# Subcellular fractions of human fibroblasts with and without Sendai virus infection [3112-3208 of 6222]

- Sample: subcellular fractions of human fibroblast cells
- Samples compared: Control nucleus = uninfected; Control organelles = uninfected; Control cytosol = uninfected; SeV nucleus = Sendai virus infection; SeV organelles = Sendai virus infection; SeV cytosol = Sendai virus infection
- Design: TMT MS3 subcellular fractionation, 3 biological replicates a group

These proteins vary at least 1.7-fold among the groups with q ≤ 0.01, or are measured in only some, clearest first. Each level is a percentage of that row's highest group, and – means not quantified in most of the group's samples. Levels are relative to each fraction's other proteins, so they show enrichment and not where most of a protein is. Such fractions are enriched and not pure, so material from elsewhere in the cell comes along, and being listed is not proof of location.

- Dynactin subunit 3 (DCTN3) [Control nucleus = 27, Control organelles = 38, Control cytosol = 100, SeV nucleus = 27, SeV organelles = 45, SeV cytosol = 91]
- Homocysteine-responsive endoplasmic reticulum-resident ubiquitin-like domain member 1 protein (HERPUD1) [Control nucleus = 44, Control organelles = 54, Control cytosol = 14, SeV nucleus = 59, SeV organelles = 100, SeV cytosol = 15]
- Endonuclease III-like protein 1 (NTHL1) [Control nucleus = 100, Control organelles = 29, Control cytosol = 22, SeV nucleus = 89, SeV organelles = 29, SeV cytosol = 21]
- Mitochondrial import inner membrane translocase subunit Tim13 (TIMM13) [Control nucleus = 82, Control organelles = 100, Control cytosol = 29, SeV nucleus = 77, SeV organelles = 91, SeV cytosol = 26]
- DNA polymerase beta (POLB) [Control nucleus = 93, Control organelles = 29, Control cytosol = 33, SeV nucleus = 100, SeV organelles = 26, SeV cytosol = 33]
- BLOC-2 complex member HPS6 (HPS6) [Control nucleus = 27, Control organelles = 48, Control cytosol = 96, SeV nucleus = 25, SeV organelles = 50, SeV cytosol = 100]
- Exosome complex component RRP4 (EXOSC2) [Control nucleus = 100, Control organelles = 24, Control cytosol = 59, SeV nucleus = 100, SeV organelles = 22, SeV cytosol = 66]
- Bridge-like lipid transfer protein family member 3B (BLTP3B) [Control nucleus = 30, Control organelles = 63, Control cytosol = 94, SeV nucleus = 27, SeV organelles = 49, SeV cytosol = 100]
- Homeobox protein cut-like 1 (CUX1) [Control nucleus = 100, Control organelles = 68, Control cytosol = 28, SeV nucleus = 97, SeV organelles = 59, SeV cytosol = 26]
- Probable N-acetyltransferase 14 (NAT14) [Control nucleus = 69, Control organelles = 96, Control cytosol = 21, SeV nucleus = 81, SeV organelles = 100, SeV cytosol = 23]
- Zinc finger X-chromosomal protein (ZFX) [Control nucleus = 100, Control organelles = 20, Control cytosol = 13, SeV nucleus = 84, SeV organelles = 15, SeV cytosol = 10]
- Msx2-interacting protein (SPEN) [Control nucleus = 100, Control organelles = 26, Control cytosol = 27, SeV nucleus = 97, SeV organelles = 24, SeV cytosol = 25]
- Splicing factor 3B subunit 4 (SF3B4) [Control nucleus = 100, Control organelles = 32, Control cytosol = 23, SeV nucleus = 99, SeV organelles = 27, SeV cytosol = 27]
- Acetyl-CoA acetyltransferase, mitochondrial (ACAT1) [Control nucleus = 96, Control organelles = 100, Control cytosol = 22, SeV nucleus = 84, SeV organelles = 92, SeV cytosol = 23]
- Sphingolipid delta(4)-desaturase DES1 (DEGS1) [Control nucleus = 83, Control organelles = 65, Control cytosol = 18, SeV nucleus = 100, SeV organelles = 66, SeV cytosol = 15]
- Threonine--tRNA ligase 2, cytoplasmic (TARS3) [Control nucleus = 17, Control organelles = 20, Control cytosol = 100, SeV nucleus = 20, SeV organelles = 22, SeV cytosol = 94]
- Enoyl-CoA delta isomerase 1, mitochondrial (ECI1) [Control nucleus = 73, Control organelles = 100, Control cytosol = 26, SeV nucleus = 71, SeV organelles = 95, SeV cytosol = 28]
- IgG receptor FcRn large subunit p51 (FCGRT) [Control nucleus = 38, Control organelles = 100, Control cytosol = 25, SeV nucleus = 37, SeV organelles = 90, SeV cytosol = 28]
- 5-formyltetrahydrofolate cyclo-ligase (MTHFS) [Control nucleus = 28, Control organelles = 37, Control cytosol = 100, SeV nucleus = 27, SeV organelles = 41, SeV cytosol = 90]
- Transmembrane glycoprotein NMB (GPNMB) [Control nucleus = 36, Control organelles = 96, Control cytosol = 26, SeV nucleus = 38, SeV organelles = 100, SeV cytosol = 28]
- TRAF-type zinc finger domain-containing protein 1 (TRAFD1) [Control nucleus = 17, Control organelles = 15, Control cytosol = 89, SeV nucleus = 19, SeV organelles = 19, SeV cytosol = 100]
- RNA binding protein fox-1 homolog 2 (RBFOX2) [Control nucleus = 100, Control organelles = 31, Control cytosol = 28, SeV nucleus = 94, SeV organelles = 29, SeV cytosol = 28]
- Dipeptidyl peptidase 1 (CTSC) [Control nucleus = 34, Control organelles = 100, Control cytosol = 24, SeV nucleus = 30, SeV organelles = 85, SeV cytosol = 28]
- Baculoviral IAP repeat-containing protein 2 (BIRC2) [Control nucleus = 26, Control organelles = 30, Control cytosol = 100, SeV nucleus = 27, SeV organelles = 30, SeV cytosol = 77]
- E3 SUMO-protein ligase RanBP2 (RANBP2) [Control nucleus = 96, Control organelles = 34, Control cytosol = 39, SeV nucleus = 100, SeV organelles = 32, SeV cytosol = 31]
- Transcription factor 4 (TCF4) [Control nucleus = 91, Control organelles = 28, Control cytosol = 77, SeV nucleus = 100, SeV organelles = 24, SeV cytosol = 67]
- Protein FAM98B (FAM98B) [Control nucleus = 95, Control organelles = 26, Control cytosol = 28, SeV nucleus = 100, SeV organelles = 27, SeV cytosol = 25]
- Ecotropic viral integration site 5 protein homolog (EVI5) [Control nucleus = 27, Control organelles = 40, Control cytosol = 92, SeV nucleus = 26, SeV organelles = 41, SeV cytosol = 100]
- Beta-hexosaminidase subunit beta (HEXB) [Control nucleus = 43, Control organelles = 100, Control cytosol = 28, SeV nucleus = 42, SeV organelles = 95, SeV cytosol = 30]
- Catenin delta-1 (CTNND1) [Control nucleus = 76, Control organelles = 98, Control cytosol = 35, SeV nucleus = 81, SeV organelles = 100, SeV cytosol = 32]
- Small nuclear ribonucleoprotein Sm D1 (SNRPD1) [Control nucleus = 96, Control organelles = 16, Control cytosol = 23, SeV nucleus = 100, SeV organelles = 12, SeV cytosol = 18]
- GrpE protein homolog 1, mitochondrial (GRPEL1) [Control nucleus = 76, Control organelles = 100, Control cytosol = 27, SeV nucleus = 71, SeV organelles = 93, SeV cytosol = 27]
- H/ACA ribonucleoprotein complex subunit 3 (NOP10) [Control nucleus = 89, Control organelles = 16, Control cytosol = 26, SeV nucleus = 100, SeV organelles = 16, SeV cytosol = 26]
- Cytochrome b5 reductase 4 (CYB5R4) [Control nucleus = 18, Control organelles = 26, Control cytosol = 89, SeV nucleus = 18, SeV organelles = 29, SeV cytosol = 100]
- UDP-N-acetylglucosamine--peptide N-acetylglucosaminyltransferase 110 kDa subunit (OGT) [Control nucleus = 73, Control organelles = 36, Control cytosol = 96, SeV nucleus = 73, SeV organelles = 35, SeV cytosol = 100]
- Probable ATP-dependent RNA helicase DDX41 (DDX41) [Control nucleus = 92, Control organelles = 24, Control cytosol = 38, SeV nucleus = 100, SeV organelles = 25, SeV cytosol = 29]
- Large proline-rich protein BAG6 (BAG6) [Control nucleus = 38, Control organelles = 25, Control cytosol = 95, SeV nucleus = 44, SeV organelles = 28, SeV cytosol = 100]
- T-complex protein 1 subunit gamma (CCT3) [Control nucleus = 32, Control organelles = 58, Control cytosol = 100, SeV nucleus = 32, SeV organelles = 55, SeV cytosol = 98]
- Aprataxin (APTX) [Control nucleus = 89, Control organelles = 25, Control cytosol = 18, SeV nucleus = 100, SeV organelles = 23, SeV cytosol = 16]
- Alpha-1,2-mannosyltransferase ALG9 (ALG9) [Control nucleus = 92, Control organelles = 100, Control cytosol = 18, SeV nucleus = 87, SeV organelles = 77, SeV cytosol = 18]
- Estradiol 17-beta-dehydrogenase 11 (HSD17B11) [Control nucleus = 71, Control organelles = 100, Control cytosol = 21, SeV nucleus = 75, SeV organelles = 87, SeV cytosol = 23]
- Isochorismatase domain-containing protein 1 (ISOC1) [Control nucleus = 22, Control organelles = 93, Control cytosol = 82, SeV nucleus = 20, SeV organelles = 100, SeV cytosol = 79]
- GPI-anchor transamidase (PIGK) [Control nucleus = 96, Control organelles = 89, Control cytosol = 22, SeV nucleus = 100, SeV organelles = 85, SeV cytosol = 17]
- Transient receptor potential cation channel subfamily V member 2 (TRPV2) [Control nucleus = 74, Control organelles = 97, Control cytosol = 17, SeV nucleus = 68, SeV organelles = 100, SeV cytosol = 16]
- Lariat debranching enzyme (DBR1) [Control nucleus = 98, Control organelles = 30, Control cytosol = 98, SeV nucleus = 80, SeV organelles = 31, SeV cytosol = 100]
- Kinesin-like protein KIF7 (KIF7) [Control nucleus = 36, Control organelles = 61, Control cytosol = 96, SeV nucleus = 31, SeV organelles = 60, SeV cytosol = 100]
- Uncharacterized protein C3orf38 (C3orf38) [Control nucleus = 67, Control organelles = 25, Control cytosol = 96, SeV nucleus = 69, SeV organelles = 22, SeV cytosol = 100]
- NK-tumor recognition protein (NKTR) [Control nucleus = 86, Control organelles = 30, Control cytosol = 24, SeV nucleus = 100, SeV organelles = 21, SeV cytosol = 21]
- Collagen alpha-1(VI) chain (COL6A1) [Control nucleus = 91, Control organelles = 79, Control cytosol = 32, SeV nucleus = 100, SeV organelles = 74, SeV cytosol = 28]
- AP-3 complex subunit mu-2 (AP3M2) [Control nucleus = 24, Control organelles = 63, Control cytosol = 92, SeV nucleus = 24, SeV organelles = 59, SeV cytosol = 100]
- Ribosome quality control complex subunit NEMF (NEMF) [Control nucleus = 25, Control organelles = 69, Control cytosol = 100, SeV nucleus = 25, SeV organelles = 60, SeV cytosol = 95]
- Zinc finger FYVE domain-containing protein 9 (ZFYVE9) [Control nucleus = 28, Control organelles = 52, Control cytosol = 85, SeV nucleus = 25, SeV organelles = 49, SeV cytosol = 100]
- Pre-mRNA-splicing factor ATP-dependent RNA helicase DHX16 (DHX16) [Control nucleus = 100, Control organelles = 32, Control cytosol = 36, SeV nucleus = 98, SeV organelles = 27, SeV cytosol = 36]
- Spliceosome-associated protein CWC15 homolog (CWC15) [Control nucleus = 100, Control organelles = 14, Control cytosol = 30, SeV nucleus = 93, SeV organelles = 15, SeV cytosol = 29]
- Myosin-9 (MYH9) [Control nucleus = 56, Control organelles = 30, Control cytosol = 100, SeV nucleus = 56, SeV organelles = 35, SeV cytosol = 96]
- Zinc finger CCCH domain-containing protein 18 (ZC3H18) [Control nucleus = 100, Control organelles = 25, Control cytosol = 33, SeV nucleus = 100, SeV organelles = 18, SeV cytosol = 30]
- Translocating chain-associated membrane protein 1 (TRAM1) [Control nucleus = 53, Control organelles = 90, Control cytosol = 17, SeV nucleus = 59, SeV organelles = 100, SeV cytosol = 16]
- Muskelin (MKLN1) [Control nucleus = 51, Control organelles = 28, Control cytosol = 97, SeV nucleus = 55, SeV organelles = 25, SeV cytosol = 100]
- Protein RUFY3 (RUFY3) [Control nucleus = 25, Control organelles = 39, Control cytosol = 96, SeV nucleus = 25, SeV organelles = 41, SeV cytosol = 100]
- Nuclear pore complex protein Nup160 (NUP160) [Control nucleus = 95, Control organelles = 35, Control cytosol = 28, SeV nucleus = 100, SeV organelles = 28, SeV cytosol = 27]
- Intersectin-2 (ITSN2) [Control nucleus = 78, Control organelles = 96, Control cytosol = 35, SeV nucleus = 76, SeV organelles = 100, SeV cytosol = 32]
- Guanine nucleotide-binding protein subunit alpha-12 (GNA12) [Control nucleus = 59, Control organelles = 94, Control cytosol = 21, SeV nucleus = 52, SeV organelles = 100, SeV cytosol = 21]
- Guanine nucleotide-binding protein G(I)/G(S)/G(T) subunit beta-1 (GNB1) [Control nucleus = 67, Control organelles = 95, Control cytosol = 25, SeV nucleus = 69, SeV organelles = 100, SeV cytosol = 26]
- WD repeat-containing protein 82 (WDR82) [Control nucleus = 100, Control organelles = 29, Control cytosol = 65, SeV nucleus = 90, SeV organelles = 22, SeV cytosol = 64]
- Protein NPAT (NPAT) [Control nucleus = 96, Control organelles = 34, Control cytosol = 28, SeV nucleus = 100, SeV organelles = 28, SeV cytosol = 25]
- Caspase-8 (CASP8) [Control nucleus = 25, Control organelles = 24, Control cytosol = 100, SeV nucleus = 24, SeV organelles = 27, SeV cytosol = 100]
- U6 snRNA-associated Sm-like protein LSm2 (LSM2) [Control nucleus = 100, Control organelles = 33, Control cytosol = 90, SeV nucleus = 86, SeV organelles = 27, SeV cytosol = 79]
- Nucleolar protein 8 (NOL8) [Control nucleus = 100, Control organelles = 32, Control cytosol = 29, SeV nucleus = 94, SeV organelles = 28, SeV cytosol = 29]
- Transcription initiation factor TFIID subunit 7 (TAF7) [Control nucleus = 66, Control organelles = 29, Control cytosol = 100, SeV nucleus = 58, SeV organelles = 30, SeV cytosol = 100]
- Glucose-induced degradation protein 4 homolog (GID4) [Control nucleus = 45, Control organelles = 16, Control cytosol = 100, SeV nucleus = 47, SeV organelles = 15, SeV cytosol = 77]
- Zinc finger protein 609 (ZNF609) [Control nucleus = 100, Control organelles = 29, Control cytosol = 21, SeV nucleus = 98, SeV organelles = 19, SeV cytosol = 17]
- Caprin-1 (CAPRIN1) [Control nucleus = 45, Control organelles = 98, Control cytosol = 33, SeV nucleus = 44, SeV organelles = 100, SeV cytosol = 30]
- F-box-like/WD repeat-containing protein TBL1X (TBL1X) [Control nucleus = 100, Control organelles = 21, Control cytosol = 74, SeV nucleus = 90, SeV organelles = 21, SeV cytosol = 63]
- Disks large-associated protein 4 (DLGAP4) [Control nucleus = 28, Control organelles = 44, Control cytosol = 95, SeV nucleus = 25, SeV organelles = 44, SeV cytosol = 100]
- Squalene synthase (FDFT1) [Control nucleus = 70, Control organelles = 100, Control cytosol = 26, SeV nucleus = 66, SeV organelles = 82, SeV cytosol = 23]
- FAST kinase domain-containing protein 2, mitochondrial (FASTKD2) [Control nucleus = 73, Control organelles = 100, Control cytosol = 27, SeV nucleus = 71, SeV organelles = 84, SeV cytosol = 26]
- SURP and G-patch domain-containing protein 1 (SUGP1) [Control nucleus = 100, Control organelles = 25, Control cytosol = 35, SeV nucleus = 99, SeV organelles = 16, SeV cytosol = 28]
- Urokinase-type plasminogen activator (PLAU) [Control nucleus = 35, Control organelles = 77, Control cytosol = 22, SeV nucleus = 40, SeV organelles = 100, SeV cytosol = 26]
- Major vault protein (MVP) [Control nucleus = 21, Control organelles = 84, Control cytosol = 100, SeV nucleus = 21, SeV organelles = 76, SeV cytosol = 93]
- All-trans-retinol 13,14-reductase (RETSAT) [Control nucleus = 84, Control organelles = 100, Control cytosol = 28, SeV nucleus = 80, SeV organelles = 97, SeV cytosol = 25]
- Inositol hexakisphosphate kinase 1 (IP6K1) [Control nucleus = 17, Control organelles = 23, Control cytosol = 79, SeV nucleus = 17, SeV organelles = 23, SeV cytosol = 100]
- Exportin-6 (XPO6) [Control nucleus = 21, Control organelles = 31, Control cytosol = 100, SeV nucleus = 21, SeV organelles = 35, SeV cytosol = 89]
- Signal transducing adapter molecule 2 (STAM2) [Control nucleus = 29, Control organelles = 66, Control cytosol = 96, SeV nucleus = 25, SeV organelles = 67, SeV cytosol = 100]
- MAU2 chromatid cohesion factor homolog (MAU2) [Control nucleus = 95, Control organelles = 23, Control cytosol = 19, SeV nucleus = 100, SeV organelles = 24, SeV cytosol = 24]
- Endothelial differentiation-related factor 1 (EDF1) [Control nucleus = 50, Control organelles = 100, Control cytosol = 24, SeV nucleus = 46, SeV organelles = 87, SeV cytosol = 24]
- Nucleolar complex protein 4 homolog (NOC4L) [Control nucleus = 98, Control organelles = 32, Control cytosol = 32, SeV nucleus = 100, SeV organelles = 22, SeV cytosol = 27]
- Nuclear nucleic acid-binding protein C1D (C1D) [Control nucleus = 93, Control organelles = 32, Control cytosol = 24, SeV nucleus = 100, SeV organelles = 26, SeV cytosol = 23]
- Glutaminase kidney isoform, mitochondrial (GLS) [Control nucleus = 76, Control organelles = 100, Control cytosol = 25, SeV nucleus = 67, SeV organelles = 84, SeV cytosol = 26]
- Sorting nexin-2 (SNX2) [Control nucleus = 30, Control organelles = 65, Control cytosol = 94, SeV nucleus = 30, SeV organelles = 70, SeV cytosol = 100]
- Small ribosomal subunit protein eS17 (RPS17) [Control nucleus = 46, Control organelles = 91, Control cytosol = 32, SeV nucleus = 47, SeV organelles = 100, SeV cytosol = 26]
- Sorting nexin-4 (SNX4) [Control nucleus = 32, Control organelles = 100, Control cytosol = 53, SeV nucleus = 29, SeV organelles = 90, SeV cytosol = 58]
- 3-hydroxyacyl-CoA dehydrogenase type-2 (HSD17B10) [Control nucleus = 78, Control organelles = 100, Control cytosol = 29, SeV nucleus = 71, SeV organelles = 87, SeV cytosol = 31]
- Nuclear cap-binding protein subunit 2 (NCBP2) [Control nucleus = 100, Control organelles = 29, Control cytosol = 36, SeV nucleus = 98, SeV organelles = 23, SeV cytosol = 37]
- ADP-ribosylation factor-like protein 6-interacting protein 6 (ARL6IP6) [Control nucleus = 88, Control organelles = 41, Control cytosol = 16, SeV nucleus = 100, SeV organelles = 38, SeV cytosol = 11]
- AP-3 complex subunit sigma-1 (AP3S1) [Control nucleus = 30, Control organelles = 68, Control cytosol = 100, SeV nucleus = 31, SeV organelles = 65, SeV cytosol = 98]
- Centrosomal P4.1-associated protein (CPAP) [Control nucleus = 29, Control organelles = 47, Control cytosol = 95, SeV nucleus = 30, SeV organelles = 53, SeV cytosol = 100]
- CD109 antigen (CD109) [Control nucleus = 52, Control organelles = 100, Control cytosol = 26, SeV nucleus = 54, SeV organelles = 92, SeV cytosol = 24]